**Proteins in Mongolian gerbil gastric antrum after 12 weeks of infection with wild-type or cag-mutant Helicobacter pylori (rows 1–273 of 819)**

Mongolian gerbils were infected for 12 weeks with a gerbil-adapted Helicobacter pylori strain (7.13) or with mutants lacking CagA, the oncoprotein the bacterium injects into gastric cells, or lacking CagT or CagY, structural parts of the Cag type IV secretion system that delivers it. Uninfected animals were controls. Wild-type-infected animals developed either severe or minimal inflammation and are split by histology into those two groups. Tryptic peptides were extracted from antrum tissue sections and quantified by label-free mass spectrometry.

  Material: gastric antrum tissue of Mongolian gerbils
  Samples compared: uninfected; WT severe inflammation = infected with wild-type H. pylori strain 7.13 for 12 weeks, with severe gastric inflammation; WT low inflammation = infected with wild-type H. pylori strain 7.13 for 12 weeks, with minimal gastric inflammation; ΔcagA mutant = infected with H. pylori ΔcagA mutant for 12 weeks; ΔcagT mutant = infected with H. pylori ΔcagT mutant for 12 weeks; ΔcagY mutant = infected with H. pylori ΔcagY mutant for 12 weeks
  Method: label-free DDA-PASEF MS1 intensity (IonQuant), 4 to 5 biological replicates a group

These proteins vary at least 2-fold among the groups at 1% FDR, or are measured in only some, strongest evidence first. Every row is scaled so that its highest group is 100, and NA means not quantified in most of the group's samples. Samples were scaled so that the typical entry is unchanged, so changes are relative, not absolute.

gene_or_accession,protein,uninfected,WT severe inflammation,WT low inflammation,ΔcagA mutant,ΔcagT mutant,ΔcagY mutant
XP_021499192.1,isoform X1,88,<1,40,77,100,67
XP_021508693.1,ATPase subunit beta-like,100,<1,19,14,18,32
XP_021519801.1,QUALITY PROTEIN: deoxynucleoside triphosphate triphosphohydrolase SAMHD1,1,100,6,4,2,<1
XP_021498254.1,ligase,3,100,7,5,4,3
XP_021498708.1,transducer and activator of transcription 1-alpha/beta isoform X1,<1,100,13,5,3,<1
XP_021499308.1,,4,100,14,5,6,2
XP_021492652.1,phosphatase non-receptor type 6 isoform X1,9,100,16,12,12,2
XP_021513163.1,P450 2S1 isoform X1,80,2,67,53,100,47
XP_021484094.1,intracellular channel protein 6,100,<1,28,21,21,50
XP_021486489.1,GTPase-activating protein 1 isoform X5,57,3,63,92,100,93
XP_021485241.1,QUALITY PROTEIN: H-2 class I histocompatibility antigen,1,100,10,5,1,NA
XP_021486568.1,repeat protein 38,74,3,87,100,53,98
XP_021512122.1,S-transferase A2,100,4,55,95,85,94
XP_021511544.1,,3,100,6,4,5,NA
XP_021486607.1,beta-2,2,100,10,2,3,NA
XP_021488604.1,polymerization-promoting protein family member 3,68,4,45,72,100,98
XP_021489390.1,class II histocompatibility antigen gamma chain isoform X2,2,100,16,8,8,NA
XP_021482167.1,S-methyltransferase 1,54,2,64,88,100,65
XP_021517569.1,IMAP family member 4-like,2,100,9,4,6,NA
XP_021506879.1,dehydrogenase/oxidase isoform X1,3,100,16,10,7,11
XP_021510744.1,kinase C delta-binding protein,61,4,36,100,43,97
XP_021519631.1,[Meriones unguiculatus],4,100,14,5,7,<1
XP_021511514.1,QUALITY PROTEIN: tenascin-X-like,74,5,77,89,100,70
XP_021518265.1,b-245 heavy chain,NA,100,6,4,2,NA
XP_021490289.1,gamma chain isoform X1,28,100,31,19,35,3
XP_021498247.1,protein isoform X1,2,100,8,4,NA,NA
XP_021517127.1,protein 2,2,100,12,11,5,4
XP_021485160.1,class II histocompatibility antigen,5,100,16,7,4,NA
XP_021506042.1,activator complex subunit 2 isoform X1,6,100,16,15,12,9
XP_021485299.1,class II histocompatibility antigen,2,100,25,14,3,6
XP_021489450.1,phosphatase 1 regulatory subunit 12B-like,25,2,20,70,22,100
XP_021492441.1,C3 botulinum toxin substrate 2 isoform X1,7,100,21,9,8,4
XP_021488545.1,cytosol factor 2,3,100,NA,NA,NA,NA
XP_021484826.1,[Meriones unguiculatus],97,7,89,81,100,80
XP_021492230.1,acid-binding protein,100,5,40,31,46,48
XP_021514606.1,,4,100,11,NA,6,NA
XP_021490726.1,[Meriones unguiculatus],9,100,21,15,11,6
XP_021498574.1,protease C1 inhibitor,2,100,9,6,6,NA
XP_021513230.1,isoform X5,26,3,30,74,30,100
XP_021515637.1,bicarbonate cotransporter 3-like,NA,100,4,NA,NA,NA
XP_021491611.1,[Meriones unguiculatus],6,100,28,12,9,4
XP_021490808.1,reductase-related protein 2,90,8,62,61,91,100
XP_021518735.1,QUALITY PROTEIN: tenascin-X-like,70,8,53,93,90,100
XP_021512947.1,aminopeptidase,9,100,14,14,14,8
XP_021519867.1,guanine nucleotide exchange factor 1,4,100,15,5,10,NA
XP_021518842.1,domain-containing kinase-binding protein 1,NA,3,NA,100,NA,NA
XP_021486272.1,polypeptide-like 1,99,4,69,76,100,98
XP_021517702.1,alpha-M,NA,100,6,3,3,NA
XP_021519633.1,peroxidase,7,100,19,8,5,3
XP_021488095.1,isoform X3,14,100,12,13,10,9
XP_021511498.1,alpha-1(II) chain isoform X1,100,2,10,13,18,14
XP_021483072.1,,70,9,46,83,54,100
XP_021488643.1,subunit beta type-10,4,100,14,33,7,NA
XP_021513025.1,alpha-2,26,2,57,70,27,100
XP_021514527.1,[Meriones unguiculatus],99,14,58,82,85,100
XP_021496937.1,[Meriones unguiculatus],15,100,27,16,19,13
XP_021510605.1,stum homolog,80,11,70,83,72,100
XP_021502366.1,cytosol factor 1,NA,100,6,NA,NA,NA
XP_021507319.1,subunit beta type-6,56,11,47,76,57,100
XP_021487207.1,glucosyltransferase 1,24,100,34,18,24,9
XP_021499971.1,GDP-dissociation inhibitor 2,8,100,8,7,4,NA
XP_021487127.1,C1q subcomponent subunit C,3,100,16,NA,5,NA
XP_021497443.1,isomerase,10,15,13,16,100,18
XP_021513412.1,Willebrand factor A domain-containing protein 5A isoform X1,5,100,8,7,12,5
XP_021494005.1,alpha-1(V) chain isoform X1,86,16,55,84,89,100
XP_021511469.1,dehydrogenase 1,100,9,55,61,81,63
XP_021489975.1,processing protein FTSJ3,58,4,12,62,49,100
XP_021503455.1,uridylyltransferase 7 isoform X1,55,4,67,88,100,NA
XP_021503421.1,[Meriones unguiculatus],90,9,77,64,100,56
XP_021484130.1,alpha-1(XII) chain,19,82,15,43,3,100
XP_021488531.1,synthetase,100,9,32,36,43,61
XP_021519964.1,isoform X1,58,9,70,94,62,100
XP_021495254.1,subunit beta,8,100,13,13,16,NA
XP_021484825.1,partial,98,10,66,47,100,54
XP_021514687.1,and LIM domain protein 3,24,5,32,61,23,100
XP_021487496.1,,21,100,37,15,22,8
XP_021487586.1,protein 1 isoform X1,9,100,24,21,10,24
XP_021499249.1,protein S6 kinase alpha-1 isoform X1,50,100,38,21,38,10
XP_021483980.1,b-c1 complex subunit 7,100,13,58,59,59,83
XP_021517424.1,subfamily B member 1 isoform X1,20,100,21,4,15,7
XP_021494015.1,protein Rab-8B,9,100,18,22,13,15
XP_021497594.1,GTPase-activating protein 45 isoform X2,NA,100,5,3,NA,NA
XP_021513900.1,[Meriones unguiculatus],78,17,59,91,76,100
XP_021491523.1,vault protein,10,100,16,12,11,5
XP_021505515.1,protein 1A isoform X1,13,2,100,78,52,90
XP_021495435.1,,25,100,35,11,23,4
XP_021506014.1,activator complex subunit 1,17,100,30,19,20,14
XP_021501342.1,[Meriones unguiculatus],6,100,11,NA,16,NA
XP_021501566.1,phosphoribosyltransferase isoform X1,18,100,20,23,18,17
XP_021516418.1,zone protein-like,9,100,18,7,18,6
XP_021487124.1,C1q subcomponent subunit A,5,100,11,NA,NA,NA
XP_021490483.1,domain-containing protein KCTD14,62,9,93,67,100,58
XP_021497539.1,isoform X1,87,22,77,82,72,100
XP_021482200.1,dehydrogenase 1,100,12,58,59,73,63
XP_021503688.1,alpha-2(V) chain,87,19,57,84,89,100
XP_021487517.1,inhibitor heavy chain H2,39,100,35,14,28,11
XP_021496900.1,domain-containing protein KCTD12,27,100,39,29,26,16
XP_021484371.1,,18,100,23,15,15,9
XP_021494369.1,acetyltransferase,100,16,57,57,69,80
XP_021491394.1,dismutase,27,100,23,19,20,21
XP_021482505.1,protein-like 1,100,5,11,12,21,29
XP_021498020.1,ATPase alpha chain 1 isoform X1,100,5,24,16,22,32
XP_021517975.1,and immunoglobulin domain-containing protein 1,98,18,74,68,100,68
XP_021513009.1,phosphatase 1 regulatory subunit 12C isoform X1,23,4,30,62,17,100
XP_021520537.1,protein 2 isoform X1,60,13,37,76,60,100
XP_021495154.1,thioesterase 1,20,100,23,14,19,13
XP_021516523.1,aminotransferase [isomerizing] 1 isoform X1,4,100,11,NA,10,NA
XP_021509716.1,[Meriones unguiculatus],29,6,41,67,25,100
XP_021486760.1,protein-related protein 3 isoform X1,87,8,100,45,48,44
XP_021518026.1,factor H-like,8,100,26,NA,10,NA
XP_021506511.1,alpha-2(I) chain,81,18,62,82,76,100
XP_021497817.1,excision repair protein ERCC-1,93,11,12,NA,100,88
XP_021496875.1,I and transcript release factor,57,12,47,93,48,100
XP_021502809.1,affinity immunoglobulin epsilon receptor subunit gamma,NA,100,16,NA,4,NA
XP_021495807.1,immunoglobulin receptor,5,72,100,29,7,NA
XP_021489322.1,receptor,22,100,26,22,20,18
XP_021485889.1,protein 205-B-like,17,100,33,31,15,16
XP_021488043.1,dehydrogenase,6,100,17,NA,12,NA
XP_021508546.1,myosin-If isoform X1,NA,100,7,NA,NA,NA
XP_021511576.1,factor B,7,100,19,4,13,NA
XP_021509033.1,demethylase 3B,75,6,42,100,67,NA
XP_021513898.1,[Meriones unguiculatus],62,14,50,73,100,70
XP_021502692.1,protease inhibitor A3N-like,41,100,47,21,36,10
XP_021497172.1,alpha-1(XV) chain isoform X1,100,13,57,81,54,85
XP_021486361.1,differentiation-associated protein AHNAK-like,100,13,55,65,85,100
XP_021482278.1,transcription modulator isoform X1,NA,7,9,92,NA,100
XP_021487307.1,hydrolase-like isoform X1,80,7,56,62,100,24
XP_021493399.1,[Meriones unguiculatus],70,19,54,77,70,100
XP_021504449.1,non-specific dipeptidase,32,100,37,32,26,26
XP_021512463.1,proton ATPase catalytic subunit A,12,100,17,7,22,NA
XP_021519150.1,[Meriones unguiculatus],99,23,63,94,98,100
XP_021492715.1,ligase,38,100,33,25,28,16
XP_021489885.1,N-terminal-like protein,31,4,100,NA,34,29
XP_021517447.1,kinase BAZ1B,NA,8,57,81,NA,100
XP_021491746.1,heavy chain,18,100,18,21,19,22
XP_021510164.1,component C9,11,100,13,10,17,NA
XP_021490288.1,beta chain,22,100,29,23,26,13
XP_021515975.1,kinase isoenzyme 1,49,12,43,69,43,100
XP_021510931.1,protein 2,78,15,55,69,75,100
XP_021489810.1,dehydrogenase [acylating],100,16,49,35,50,41
XP_021497300.1,alpha-1(I) chain,88,20,63,85,81,100
XP_021518043.1,alpha,81,17,62,69,63,100
XP_021517586.1,glycoprotein 4,85,8,55,74,100,87
XP_021487171.1,ligase,32,100,22,21,32,13
XP_021512431.1,[Meriones unguiculatus],NA,100,11,14,NA,22
XP_021500670.1,factor I,NA,6,NA,80,NA,100
XP_021493274.1,ligase,100,22,58,59,59,74
XP_021493531.1,[Meriones unguiculatus],9,100,20,9,9,NA
XP_021504391.1,,51,100,53,32,49,18
XP_021499239.1,chromosomal protein HMG-17,21,12,26,50,24,100
XP_021494470.1,subunit alpha,NA,100,8,NA,NA,NA
XP_021482019.1,dehydrogenase,65,5,45,43,100,90
XP_021509850.1,family domain-containing protein 1,6,100,50,NA,25,NA
XP_021483350.1,alpha-1(XI) chain,100,18,45,78,61,69
XP_021509737.1,,26,100,36,29,24,19
XP_021498310.1,subunit alpha type-3 isoform X1,14,100,41,9,27,NA
XP_021495151.1,membrane-associated protein 2,7,100,19,NA,8,NA
XP_021507504.1,differentiation-associated protein AHNAK isoform X1,80,16,56,68,67,100
XP_021487695.1,proton ATPase subunit d 1 isoform X1,25,100,30,9,18,NA
XP_021488775.1,isoform X1,67,14,45,52,100,50
XP_021487121.1,C1q subcomponent subunit B,32,100,9,15,23,6
XP_021512301.1,light chain,19,100,19,20,22,14
XP_021488326.1,[Meriones unguiculatus],27,100,35,17,28,18
XP_021491662.1,domain-binding protein 3 isoform X4,29,6,38,69,24,100
XP_021513693.1,protein 7A,97,17,36,81,100,64
XP_021492430.1,sulfurtransferase,100,21,65,58,78,52
XP_021499770.1,[Meriones unguiculatus],42,16,57,84,53,100
XP_021509686.1,domain-binding protein 1 isoform X1,15,100,28,20,18,NA
XP_021490348.1,isoform X1,25,6,37,67,18,100
XP_021506329.1,growth factor beta-binding protein 4 isoform X4,58,16,38,79,46,100
XP_021519038.1,ribosomal protein L41,100,9,39,24,44,NA
XP_021510977.1,subunit alpha-2-like,48,7,39,80,31,100
XP_021484880.1,antigen,19,100,32,29,32,16
XP_021495421.1,[Meriones unguiculatus],27,9,45,67,22,100
XP_021507764.1,alpha-5,25,10,61,95,38,100
XP_021500381.1,delta isomerase 1,100,16,58,56,83,54
XP_021515813.1,[Meriones unguiculatus],98,24,79,79,89,100
XP_021499508.1,[Meriones unguiculatus],27,8,46,80,22,100
XP_021503691.1,protein isoform X1,72,10,55,52,100,55
XP_021488199.1,ligase,22,100,73,27,34,9
XP_021497873.1,,29,100,23,22,17,14
XP_021514691.1,and SH3 domain-containing protein 2 isoform X3,28,7,28,100,40,67
XP_021494780.1,and LIM domain protein 7 isoform X1,40,13,52,75,37,100
XP_021483351.1,alpha-1(XI) chain-like,98,19,52,84,62,100
XP_021498601.1,marrow proteoglycan,11,100,32,17,10,8
XP_021490316.1,ubiquitin-protein ligase DTX3L,NA,100,10,5,NA,NA
XP_021500889.1,reductase 2,81,14,71,100,75,84
XP_021517325.1,proton ATPase subunit C 1 isoform X1,12,100,20,NA,14,NA
XP_021498178.1,synthase,17,100,26,14,19,11
XP_021503772.1,protein 1,86,26,73,82,100,80
XP_021509414.1,dehydrogenase,100,21,71,69,67,94
XP_021492593.1,deacetylase 1,48,100,57,29,61,9
XP_021497775.1,protein A 70 kDa DNA-binding subunit,55,100,70,10,50,14
XP_021505542.1,kinase U-type,100,20,61,50,73,53
XP_021481905.1,[Meriones unguiculatus],31,8,44,75,23,100
XP_021516402.1,plakoglobin,82,25,66,60,100,69
XP_021486166.1,isoform X1,19,100,20,9,NA,NA
XP_021507909.1,isoform X2,43,11,63,99,59,100
XP_021481941.1,guanyltransferase alpha,27,100,28,20,23,NA
XP_021484297.1,purine biosynthetic protein adenosine-3,41,100,65,29,47,15
XP_021489281.1,factor 8,23,100,27,20,22,20
XP_021504663.1,activator inhibitor 1 RNA-binding protein isoform X1,37,12,22,62,47,100
XP_021485341.1,[Meriones unguiculatus],21,100,41,22,30,12
XP_021514474.1,integrator 2,NA,100,13,NA,NA,NA
XP_021503689.1,alpha-1(III) chain,74,23,56,79,63,100
XP_021516235.1,isoform X1,36,12,46,70,30,100
XP_021483891.1,[Meriones unguiculatus],73,17,64,56,100,85
XP_021511664.1,kinase B-type,49,14,48,73,35,100
XP_021498241.1,microtubule-associated protein-like 1 isoform X1,82,22,58,81,75,100
XP_021511244.1,hydrolase 1,82,27,79,86,98,100
XP_021506906.1,diaphanous homolog 1 isoform X1,23,100,20,7,20,NA
XP_021500321.1,aminotransferase,100,29,74,78,74,78
XP_021485293.1,QUALITY PROTEIN: H-2 class II histocompatibility antigen,NA,100,18,12,NA,NA
XP_021505418.1,isoform X1,34,11,49,79,46,100
XP_021512255.1,nuclease domain-containing protein 1,49,100,49,37,48,20
XP_021488727.1,and SH3 domain-containing protein 1 isoform X4,54,16,44,83,45,100
XP_021492431.1,sulfurtransferase,100,25,79,78,97,82
XP_021490311.1,[ADP-ribose] polymerase 9 isoform X1,21,100,33,30,17,NA
XP_021499237.1,type II cytoskeletal 8,67,23,47,57,55,100
XP_021484182.1,kinase Lyn-like,24,100,42,21,30,NA
XP_021520496.1,and a half LIM domains protein 1 isoform X3,48,14,54,87,73,100
XP_021499092.1,transaminase 3 isoform X1,44,100,35,32,31,21
XP_021483119.1,protein 5,37,16,60,92,38,100
XP_021518396.1,,73,25,74,79,100,74
XP_021484451.1,,100,30,78,86,91,99
XP_021490885.1,inhibitor heavy chain H4 isoform X1,18,100,16,21,16,14
XP_021517555.1,[Meriones unguiculatus],34,10,57,94,25,100
XP_021513175.1,dehydrogenase subunit alpha,100,14,40,37,41,54
XP_021493005.1,repair protein RAD50 isoform X1,24,100,53,13,22,NA
XP_021491939.1,protein 70 isoform X1,29,100,37,29,23,17
XP_021490902.1,kinase C delta type isoform X1,48,100,35,25,46,14
XP_021507811.1,proton ATPase subunit B,33,100,32,28,36,25
XP_021489985.1,domain-containing protein 2,14,100,24,30,20,25
XP_021520332.1,type II cytoskeletal 2 epidermal,40,8,100,18,65,23
XP_021488933.1,,20,100,NA,NA,18,NA
XP_021500534.1,,58,23,39,83,61,100
XP_021499229.1,type I cytoskeletal 18,67,23,44,55,58,100
XP_021504287.1,matrix-associated actin-dependent regulator of chromatin subfamily A member 5,13,100,15,9,18,11
XP_021511107.1,QUALITY PROTEIN: SEC23-interacting protein,23,100,30,13,29,10
XP_021489444.1,membrane calcium-transporting ATPase 4 isoform X2,41,16,67,83,52,100
XP_021498243.1,microtubule-associated protein-like 1 isoform X3,43,15,51,67,48,100
XP_021488706.1,[Meriones unguiculatus],35,12,52,75,40,100
XP_021482429.1,alpha-1(XII) chain,66,17,49,89,57,100
XP_021508614.1,b-c1 complex subunit Rieske,100,30,65,65,73,86
XP_021489123.1,,58,100,40,20,28,22
XP_021488798.1,alpha-2(VI) chain,61,27,62,92,81,100
XP_021487622.1,ligase,100,28,66,64,76,91
XP_021514945.1,1-dehydrogenase,31,100,44,41,39,31
XP_021509336.1,elastase inhibitor,23,100,35,43,36,37
XP_021510763.1,[Meriones unguiculatus],24,100,25,17,26,12
XP_021494126.1,factor p65,22,100,20,23,19,NA
XP_021519321.1,anhydrase 2,85,24,67,78,86,100
XP_021493997.1,receptor coactivator 5 isoform X1,12,100,56,NA,16,NA
XP_021491488.1,[Meriones unguiculatus],18,100,33,15,22,NA
XP_021494277.1,ligase beta subunit,39,100,43,24,36,21
XP_021485845.1,cis-trans isomerase FKBP5,16,100,26,12,34,13
XP_021490789.1,finger CCCH-type antiviral protein 1-like,14,100,36,32,25,13
XP_021511693.1,membrane-associated protein isoform X5,46,16,66,82,45,100
XP_021511508.1,dimethylaminohydrolase 2,62,26,61,83,77,100
XP_021507972.1,NDRG2 isoform X2,100,20,36,44,53,63
XP_021491995.1,[Meriones unguiculatus],33,11,34,74,34,100
XP_021492353.1,[Meriones unguiculatus],35,14,44,81,40,100
XP_021486281.1,partial,77,17,45,81,100,87
XP_021497016.1,c oxidase subunit 6B1,100,21,51,56,46,72
XP_021512762.1,small nuclear ribonucleoprotein 200 kDa helicase,37,100,47,32,36,15
XP_021495636.1,,NA,100,11,17,NA,NA
XP_021512120.1,S-transferase alpha-4,44,16,55,93,46,100
XP_021518623.1,ligase,24,100,26,17,24,14
XP_021511562.1,shock 70 kDa protein 1A isoform X1,60,21,69,89,77,100
XP_021514955.1,isoform X1,46,17,58,82,42,100
XP_021487091.1,polymerization-promoting protein,35,9,46,65,59,100
XP_021501729.1,[Meriones unguiculatus],50,21,55,82,59,100
XP_021503759.1,subunit beta type-4,27,100,45,34,40,27

STAT1, MHC class II chains with the invariant chain CD74, NF-kappa-B p105, cytochrome b-245 heavy chain and proteasome activator subunit 2 all peak in antra from severely inflamed wild-type-infected animals and stay low elsewhere, in line with interferon-driven inflammation and immune cell infiltration. Parietal-cell proteins such as an H+/K+-ATPase beta-like subunit and chloride intracellular channel 6 are highest in uninfected antra. The antrum holds few parietal cells, so these proteins partly reflect how much tissue from the corpus border each sample included.